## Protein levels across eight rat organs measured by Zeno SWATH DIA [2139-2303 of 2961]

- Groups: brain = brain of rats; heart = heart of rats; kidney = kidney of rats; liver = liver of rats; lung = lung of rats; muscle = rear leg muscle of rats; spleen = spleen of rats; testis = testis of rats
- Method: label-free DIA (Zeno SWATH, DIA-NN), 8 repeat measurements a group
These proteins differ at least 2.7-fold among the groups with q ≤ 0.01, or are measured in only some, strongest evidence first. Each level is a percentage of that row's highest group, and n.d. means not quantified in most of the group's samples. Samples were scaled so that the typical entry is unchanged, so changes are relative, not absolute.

Symbol,brain,heart,kidney,liver,lung,muscle,spleen,testis
Snap29,31,20,27,43,26,n.d.,100,34
Usp2,29,26,99,53,52,68,100,25
Myadm,41,33,n.d.,n.d.,100,n.d.,17,n.d.
Rasgrp2,39,n.d.,n.d.,n.d.,16,n.d.,100,n.d.
Pgpep1,n.d.,n.d.,100,27,10,n.d.,n.d.,n.d.
Afdn,50,74,69,57,100,n.d.,32,45
Azgp1,n.d.,100,12,13,17,n.d.,n.d.,9
Gipc1,100,n.d.,51,21,49,37,45,29
Scn2a,100,n.d.,n.d.,2,n.d.,27,n.d.,n.d.
Lpcat3,n.d.,n.d.,17,37,100,27,64,68
Prx,n.d.,n.d.,n.d.,n.d.,100,n.d.,n.d.,2
Arhgap44,100,n.d.,n.d.,n.d.,10,n.d.,n.d.,n.d.
Stk10,n.d.,n.d.,9,14,17,n.d.,100,n.d.
Abcf3,31,44,31,33,25,36,26,100
Agrn,46,77,68,n.d.,100,n.d.,19,15
Ccs,35,51,53,86,43,n.d.,79,100
Elavl2,100,n.d.,n.d.,n.d.,n.d.,n.d.,n.d.,7
Slc25a46,100,74,19,23,n.d.,30,20,n.d.
Ppfia3,100,n.d.,9,n.d.,13,n.d.,10,7
Chpt1,27,72,100,74,n.d.,n.d.,n.d.,87
Usp15,57,52,48,43,51,100,59,34
Mrpl24,36,100,63,47,n.d.,n.d.,29,34
Psph,28,n.d.,100,33,n.d.,n.d.,23,20
Cops3,68,41,44,37,37,64,38,100
Btd,n.d.,42,100,48,35,n.d.,23,41
Ccdc93,68,54,84,75,78,n.d.,100,35
Plppr4,100,n.d.,n.d.,n.d.,n.d.,n.d.,n.d.,19
Plcb3,33,n.d.,29,22,100,n.d.,46,29
Dnajc10,42,n.d.,37,22,37,n.d.,25,100
Ap3m2,100,n.d.,10,n.d.,n.d.,n.d.,n.d.,6
Numbl,100,n.d.,n.d.,n.d.,14,n.d.,n.d.,11
Ces1e,n.d.,n.d.,10,100,20,n.d.,n.d.,24
Slc2a2,n.d.,n.d.,24,100,n.d.,n.d.,n.d.,n.d.
Septin10,13,n.d.,17,33,57,n.d.,30,100
Isca1,67,49,42,25,n.d.,100,75,34
Arfgef1,100,n.d.,55,29,58,n.d.,40,45
Hspa1l,n.d.,n.d.,n.d.,7,n.d.,n.d.,1,100
Mogs,21,n.d.,39,100,45,15,35,44
Lmod1,19,n.d.,n.d.,n.d.,100,32,n.d.,54
Ndufaf6,44,100,34,18,n.d.,n.d.,n.d.,23
Gfpt1,29,n.d.,39,100,75,n.d.,95,67
Rai14,n.d.,36,32,22,100,n.d.,53,35
Casq2,n.d.,100,n.d.,n.d.,n.d.,36,n.d.,n.d.
Gfm2,29,100,46,42,n.d.,30,25,36
Rtn1,100,n.d.,n.d.,n.d.,n.d.,n.d.,13,4
Bud31,34,n.d.,37,30,62,n.d.,100,76
Emc8,51,58,58,100,31,53,47,33
Rab4b,100,22,22,13,38,n.d.,38,64
Afg1l,24,100,32,16,n.d.,68,n.d.,n.d.
Rapgef4,100,n.d.,22,25,n.d.,n.d.,n.d.,n.d.
Lmf2,19,n.d.,36,28,100,n.d.,35,36
Smarca4,28,32,42,23,51,n.d.,100,45
Fis1,100,59,72,40,39,66,35,60
Ppp4c,19,n.d.,24,n.d.,25,n.d.,26,100
Kcnj10,100,n.d.,17,n.d.,n.d.,n.d.,n.d.,n.d.
Marf1,22,n.d.,100,56,n.d.,n.d.,19,n.d.
Prps2,38,n.d.,100,26,30,n.d.,75,36
Atl3,29,n.d.,27,92,100,n.d.,n.d.,65
Gnai3,57,n.d.,100,36,93,n.d.,51,39
Exoc2,100,n.d.,53,28,52,n.d.,31,46
Arg2,n.d.,n.d.,100,19,n.d.,n.d.,n.d.,n.d.
Pex3,22,n.d.,25,41,16,n.d.,n.d.,100
Ctse,n.d.,n.d.,n.d.,n.d.,11,n.d.,100,n.d.
Poglut3,n.d.,50,44,26,96,n.d.,100,47
Srgap2,100,98,24,30,54,n.d.,46,18
Ppig,29,n.d.,43,39,38,n.d.,98,100
Naa11,49,27,34,39,30,42,33,100
Rabif,100,82,56,29,79,n.d.,86,55
Lpl,n.d.,100,17,59,21,n.d.,32,34
Adprhl1,n.d.,100,n.d.,n.d.,n.d.,17,n.d.,n.d.
Itpka,100,n.d.,n.d.,n.d.,17,n.d.,n.d.,3
Tdrd7,5,n.d.,3,5,8,n.d.,3,100
Ttgn1,29,n.d.,100,97,97,n.d.,51,49
Smarcd2,n.d.,n.d.,29,29,46,n.d.,100,30
Plcg1,54,n.d.,29,n.d.,100,n.d.,45,17
Sart1,24,n.d.,27,31,39,n.d.,100,58
Mrpl46,31,100,88,48,n.d.,65,33,25
Mrpl17,36,100,78,50,n.d.,61,25,42
Rab8b,100,n.d.,23,66,85,n.d.,77,47
Pde12,29,37,45,36,100,n.d.,42,20
Slk,71,41,46,27,100,44,47,23
Lrrc46,n.d.,21,n.d.,n.d.,n.d.,n.d.,n.d.,100
Atxn3,n.d.,n.d.,n.d.,17,23,n.d.,33,100
Sacm1l,87,29,100,96,74,26,39,36
Shfl,47,n.d.,n.d.,100,19,n.d.,n.d.,n.d.
Txndc9,85,n.d.,39,33,31,n.d.,91,100
Dync2h1,5,n.d.,8,n.d.,12,n.d.,19,100
Ago2,45,68,38,28,77,100,84,41
Naprt,11,17,100,20,13,n.d.,n.d.,n.d.
Chd5,43,n.d.,44,34,90,n.d.,100,77
Iqsec3,100,n.d.,n.d.,70,66,n.d.,23,23
Prph,37,100,20,20,36,n.d.,28,n.d.
Prkce,100,20,5,n.d.,8,n.d.,19,10
Cyp4v2,n.d.,n.d.,n.d.,100,12,n.d.,n.d.,n.d.
Mvd,39,n.d.,32,100,n.d.,n.d.,44,42
P4ha1,n.d.,73,56,29,100,32,37,67
Cyb5r2,25,n.d.,47,n.d.,20,n.d.,n.d.,100
Gjb1,13,n.d.,n.d.,100,n.d.,n.d.,n.d.,n.d.
Mrpl42,n.d.,100,44,53,26,75,27,27
Adgrl1,100,n.d.,11,n.d.,n.d.,n.d.,n.d.,n.d.
Trip12,19,38,23,28,27,35,50,100
Ctss,18,n.d.,23,26,37,n.d.,100,n.d.
Cfd,n.d.,100,79,29,66,81,34,47
Shc1,n.d.,n.d.,30,100,49,n.d.,92,29
Ndrg4,100,21,n.d.,n.d.,n.d.,n.d.,n.d.,n.d.
Exoc3,100,n.d.,70,29,48,n.d.,40,34
Hint3,100,55,58,56,32,61,25,52
Trio,100,n.d.,17,n.d.,26,n.d.,n.d.,9
Ptgds,100,n.d.,18,n.d.,n.d.,n.d.,n.d.,n.d.
Col3a1,n.d.,92,17,27,100,89,25,23
Bax,43,25,40,34,51,n.d.,100,35
Syngap1,100,n.d.,n.d.,n.d.,n.d.,n.d.,n.d.,7
Mcpt8,n.d.,n.d.,n.d.,18,65,n.d.,100,n.d.
Cpn1,n.d.,100,19,38,64,n.d.,n.d.,43
Tra2b,38,31,54,48,60,n.d.,85,100
Pars2,100,94,72,67,n.d.,n.d.,n.d.,23
Nup93,33,45,39,32,63,42,90,100
Rgs18,n.d.,n.d.,n.d.,n.d.,10,n.d.,100,n.d.
Mug2,n.d.,n.d.,15,100,66,n.d.,n.d.,42
Fnbp1l,81,n.d.,66,27,100,n.d.,49,n.d.
Nup54,30,n.d.,48,36,50,n.d.,100,68
Mfge8,17,49,17,82,100,n.d.,24,74
Cpsf7,36,n.d.,39,26,33,n.d.,68,100
Polr2e,20,n.d.,35,29,53,n.d.,100,67
Rps6ka1,45,39,86,32,91,100,64,50
Ttc36,n.d.,n.d.,30,100,n.d.,n.d.,n.d.,n.d.
Ncbp2,39,n.d.,36,25,66,n.d.,68,100
Yod1,28,n.d.,n.d.,18,42,n.d.,67,100
Prkab2,17,n.d.,n.d.,n.d.,n.d.,100,n.d.,n.d.
Brox,69,n.d.,64,29,85,60,86,100
Ikbkg,n.d.,n.d.,26,30,36,n.d.,100,20
Slc12a7,11,100,41,n.d.,n.d.,n.d.,n.d.,n.d.
Rgs19,15,n.d.,n.d.,n.d.,n.d.,n.d.,100,n.d.
Ier3ip1,58,26,30,60,54,74,30,100
Cyp4b1,n.d.,n.d.,n.d.,3,100,n.d.,n.d.,n.d.
Atp6ap1,100,n.d.,24,n.d.,7,n.d.,n.d.,3
Rab27a,24,n.d.,n.d.,13,100,n.d.,86,n.d.
Yes1,66,38,51,28,100,n.d.,36,51
Acsm3,7,n.d.,100,46,13,n.d.,n.d.,n.d.
Mapk12,n.d.,n.d.,n.d.,n.d.,22,100,n.d.,n.d.
Sf3a2,26,n.d.,39,26,53,n.d.,100,97
Mri1,86,53,79,100,53,n.d.,75,32
Aplp2,100,n.d.,17,15,49,n.d.,25,50
Aadac,n.d.,n.d.,11,100,n.d.,n.d.,n.d.,n.d.
Cdc42bpb,100,43,59,38,71,n.d.,35,40
Poglut1,46,n.d.,36,69,54,n.d.,100,20
Smc3,23,33,34,24,74,n.d.,100,64
Exoc7,100,30,64,23,45,n.d.,45,45
Scn8a,100,n.d.,n.d.,n.d.,27,n.d.,47,31
Zranb2,27,35,25,23,45,n.d.,100,39
Nptxr,100,n.d.,48,n.d.,49,n.d.,20,n.d.
Ubtd1,67,n.d.,17,n.d.,n.d.,n.d.,n.d.,100
Colec12,n.d.,n.d.,n.d.,n.d.,100,n.d.,77,12
Cfap300,n.d.,n.d.,8,n.d.,n.d.,n.d.,n.d.,100
Prrc1,27,33,73,100,67,n.d.,62,35
Mfn1,27,100,24,20,n.d.,92,n.d.,56
Plrg1,28,n.d.,28,21,60,n.d.,50,100
Limd1,n.d.,97,28,32,100,n.d.,70,n.d.
Mrpl16,24,100,55,51,n.d.,55,24,26
Csrp3,n.d.,100,n.d.,n.d.,n.d.,11,n.d.,n.d.
Cacna1a,100,n.d.,n.d.,n.d.,24,n.d.,31,27
Ufsp2,37,n.d.,65,100,36,68,13,44
Snap23,100,39,95,24,51,40,95,24
Htra4,81,72,88,100,49,24,44,79
Efnb1,n.d.,31,48,n.d.,100,n.d.,n.d.,26